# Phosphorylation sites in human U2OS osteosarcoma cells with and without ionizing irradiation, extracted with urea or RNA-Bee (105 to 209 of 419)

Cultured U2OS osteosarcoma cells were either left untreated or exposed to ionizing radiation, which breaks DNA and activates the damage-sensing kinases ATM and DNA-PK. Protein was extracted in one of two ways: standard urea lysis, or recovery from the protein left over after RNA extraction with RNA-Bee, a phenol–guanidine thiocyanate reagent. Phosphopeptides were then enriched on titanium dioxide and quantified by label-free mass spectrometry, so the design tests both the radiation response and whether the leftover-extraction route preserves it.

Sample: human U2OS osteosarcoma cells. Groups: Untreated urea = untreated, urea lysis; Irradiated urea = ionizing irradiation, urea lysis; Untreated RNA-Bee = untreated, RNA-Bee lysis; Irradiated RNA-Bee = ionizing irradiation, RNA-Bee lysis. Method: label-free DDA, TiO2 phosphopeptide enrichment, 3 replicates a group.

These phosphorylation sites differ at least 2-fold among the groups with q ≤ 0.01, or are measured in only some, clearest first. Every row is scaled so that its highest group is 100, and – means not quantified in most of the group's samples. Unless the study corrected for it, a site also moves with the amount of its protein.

Gene	Site	Protein id	Protein	Untreated urea	Irradiated urea	Untreated RNA-Bee	Irradiated RNA-Bee
OGFR	S361	Q9NZT2	Opioid growth factor receptor	23	100	–	100
EIF3K	S217	Q9UBQ5	Eukaryotic translation initiation factor 3 subunit K	32	100	21	98
TCOF1	S156	Q13428	Treacle protein	87	46	100	25
CHEK1	S296	O14757	Serine/threonine-protein kinase Chk1	23	67	26	100
MKI67	S1131	P46013	Proliferation marker protein Ki-67	29	29	100	100
UBE3A	S218	Q05086	Ubiquitin-protein ligase E3A	19	89	–	100
CTNND1	T869	O60716	Catenin delta-1	27	31	90	100
TUBA1B	T334	P68363	Tubulin alpha-1B chain	–	20	100	97
MCM4	S120	P33991	DNA replication licensing factor MCM4	100	40	99	21
SRRM2	S2690	Q9UQ35	Serine/arginine repetitive matrix protein 2	100	80	24	23
UBQLN1	S13 and/or S16	Q9UMX0	Ubiquilin-1	–	17	–	100
NUCKS1	T179	Q9H1E3	Nuclear ubiquitous casein and cyclin-dependent kinase substrate 1	100	43	60	24
LMNA	T19	P02545	Prelamin-A/C	100	15	62	13
FTO	S256	Q9C0B1	Alpha-ketoglutarate-dependent dioxygenase FTO	24	84	26	100
PARP12	S258	Q9H0J9	Protein mono-ADP-ribosyltransferase PARP12	100	–	12	–
ZC3H18	S534	Q86VM9	Zinc finger CCCH domain-containing protein 18	100	75	26	26
TP53BP1	T1214	Q12888	TP53-binding protein 1	18	100	18	50
EIF4EBP1	S94	Q13541	Eukaryotic translation initiation factor 4E-binding protein 1	16	28	18	100
JPT2	T76	Q9H910	Jupiter microtubule associated homolog 2	100	–	91	22
BCLAF1	S183	Q9NYF8	Bcl-2-associated transcription factor 1	32	100	29	88
MKI67	S859	P46013	Proliferation marker protein Ki-67	23	27	84	100
TCOF1	T310	Q13428	Treacle protein	100	35	76	20
ATE1	S169	O95260	Arginyl-tRNA--protein transferase 1	17	91	–	100
SLC12A7	T926	Q9Y666	Solute carrier family 12 member 7	27	22	92	100
UIMC1	S419	Q96RL1	BRCA1-A complex subunit RAP80	16	–	–	100
TP53BP1	S771	Q12888	TP53-binding protein 1	100	37	80	25
NOLC1	S698	Q14978	Nucleolar and coiled-body phosphoprotein 1	91	100	31	31
TOPBP1	S888	Q92547	DNA topoisomerase 2-binding protein 1	40	100	29	87
RHPN2	T606	Q8IUC4	Rhophilin-2	–	21	65	100
UTP14A	S445	Q9BVJ6	U3 small nucleolar RNA-associated protein 14 homolog A	33	92	31	100
CLSPN	S260	Q9HAW4	Claspin	18	–	29	100
CAMK1D	T180	Q8IU85	Calcium/calmodulin-dependent protein kinase type 1D	–	22	95	100
MKI67	S308	P46013	Proliferation marker protein Ki-67	32	27	100	89
DIP2B	T283	Q9P265	Disco-interacting protein 2 homolog B	30	26	100	85
SRRM2	S2694	Q9UQ35	Serine/arginine repetitive matrix protein 2	100	84	33	37
ZNF639	S200	Q9UID6	Zinc finger protein 639	–	25	39	100
PPP1R12A	T696	O14974	Protein phosphatase 1 regulatory subunit 12A	38	33	91	100
TSC2	T1462	P49815	Tuberin	27	–	75	100
DPF2	S244	Q92785	Zinc finger protein ubi-d4	27	60	68	100
ATAD2	S1243	Q6PL18	ATPase family AAA domain-containing protein 2	49	100	34	96
TP53BP1	S1317	Q12888	TP53-binding protein 1	35	97	41	100
NUCKS1	S181	Q9H1E3	Nuclear ubiquitous casein and cyclin-dependent kinase substrate 1	100	56	60	29
MDC1	T301	Q14676	Mediator of DNA damage checkpoint protein 1	19	100	28	100
ANLN	S182	Q9NQW6	Anillin	100	22	99	22
MAGED2	S265	Q9UNF1	Melanoma-associated antigen D2	23	97	–	100
NKTR	S463	P30414	NK-tumor recognition protein	87	100	27	35
TRIM28	S473	Q13263	Transcription intermediary factor 1-beta	37	94	37	100
SVIL	T852	O95425	Supervillin	38	35	100	89
WDR46	S41	O15213	WD repeat-containing protein 46	58	25	100	70
CTNND1	T61	O60716	Catenin delta-1	–	29	100	89
LMNB1	T20	P20700	Lamin-B1	100	29	69	17
ZC3H18	S46	Q86VM9	Zinc finger CCCH domain-containing protein 18	100	68	32	29
CDK1	T14	P06493	Cyclin-dependent kinase 1	27	32	95	100
CALD1	S724 and/or T730	Q05682	Caldesmon	100	17	71	–
MYCBP2	S3478	O75592	E3 ubiquitin-protein ligase MYCBP2	29	34	85	100
NCL	S41 and/or S42	P19338	Nucleolin	100	97	36	29
SETX	T2474	Q7Z333	Probable helicase senataxin	21	–	45	100
DEPDC5	S582	O75140	GATOR1 complex protein DEPDC5	17	31	100	–
KRT18	S7	P05783	Keratin, type I cytoskeletal 18	48	44	100	86
MCM2	S170	P49736	DNA replication licensing factor MCM2	47	76	28	100
THRAP3	T874	Q9Y2W1	Thyroid hormone receptor-associated protein 3	80	29	100	–
PGAM1	S14	P18669	Phosphoglycerate mutase 1	42	27	66	100
ELAVL1	S202	Q15717	ELAV-like protein 1	100	48	88	35
AHNAK	T5824	Q09666	Neuroblast differentiation-associated protein AHNAK	31	33	100	98
TSPYL2	S16	Q9H2G4	Testis-specific Y-encoded-like protein 2	92	100	32	37
CDC42EP1	S192	Q00587	Cdc42 effector protein 1	92	100	40	42
RANBP2	T19 and/or S21	P49792	E3 SUMO-protein ligase RanBP2	100	19	68	20
ORC1	S287	Q13415	Origin recognition complex subunit 1	65	30	100	40
MTA2	T534	O94776	Metastasis-associated protein MTA2	89	35	100	31
RBM6	S360	P78332	RNA-binding protein 6	23	100	–	95
SLC12A2	T212 and/or T217	P55011	Solute carrier family 12 member 2	37	22	68	100
TRIM28	S501	Q13263	Transcription intermediary factor 1-beta	33	67	31	100
TNKS1BP1	S1652	Q9C0C2	182 kDa tankyrase-1-binding protein	100	22	75	49
ZMYM4	S1071	Q5VZL5	Zinc finger MYM-type protein 4	22	93	–	100
TP53BP1	S831	Q12888	TP53-binding protein 1	29	100	30	90
ZMYM4	S162	Q5VZL5	Zinc finger MYM-type protein 4	30	73	34	100
SPTBN1	S2128	Q01082	Spectrin beta chain, non-erythrocytic 1	19	18	80	100
TP53BP1	S1216	Q12888	TP53-binding protein 1	38	96	41	100
SUPT6H	S73 and/or S75 and/or S78	Q7KZ85	Transcription elongation factor SPT6	100	95	35	35
TCOF1	S503	Q13428	Treacle protein	100	45	39	24
CD44	S706	P16070	CD44 antigen	84	100	51	29
NUMA1	S1862	Q14980	Nuclear mitotic apparatus protein 1	100	39	73	21
LSR	S646	Q86X29	Lipolysis-stimulated lipoprotein receptor	40	46	94	100
ATM	S1891	Q13315	Serine-protein kinase ATM	25	96	–	100
AHNAK	S41	Q09666	Neuroblast differentiation-associated protein AHNAK	100	30	68	25
MKI67	S1861	P46013	Proliferation marker protein Ki-67	21	–	100	56
MKI67	S357	P46013	Proliferation marker protein Ki-67	43	34	100	88
CRAMP1	S1268	Q96RY5	Protein cramped-like	31	100	33	92
MARK1	T613	Q9P0L2	Serine/threonine-protein kinase MARK1	29	36	81	100
ZRANB2	S120	O95218	Zinc finger Ran-binding domain-containing protein 2	99	100	33	43
IWS1	S248 and/or S250 and/or S261	Q96ST2	Protein IWS1 homolog	–	100	–	25
RIF1	S1688	Q5UIP0	Telomere-associated protein RIF1	35	76	40	100
PDS5A	T1208	Q29RF7	Sister chromatid cohesion protein PDS5 homolog A	63	31	100	49
DNAJA2	S394 and/or S395	O60884	DnaJ homolog subfamily A member 2	37	34	99	100
SYMPK	S494	Q92797	Symplekin	34	83	31	100
CWC25	S337	Q9NXE8	Pre-mRNA-splicing factor CWC25 homolog	46	84	32	100
EIF3C	S166 and/or S178 and/or S181	Q99613	Eukaryotic translation initiation factor 3 subunit C	100	93	31	30
SRRM2	S2692	Q9UQ35	Serine/arginine repetitive matrix protein 2	100	86	38	38
NOLC1	S623	Q14978	Nucleolar and coiled-body phosphoprotein 1	100	100	33	35
PLEC	S1047	Q15149	Plectin	37	38	75	100
RANBP2	S2270	P49792	E3 SUMO-protein ligase RanBP2	100	31	90	–
SLC12A7	T980	Q9Y666	Solute carrier family 12 member 7	–	26	65	100
AKAP12	S612	Q02952	A-kinase anchor protein 12	41	27	70	100
GTF2F2	S142	P13984	General transcription factor IIF subunit 2	31	–	32	100
CTR9	T925	Q6PD62	RNA polymerase-associated protein CTR9 homolog	91	100	39	43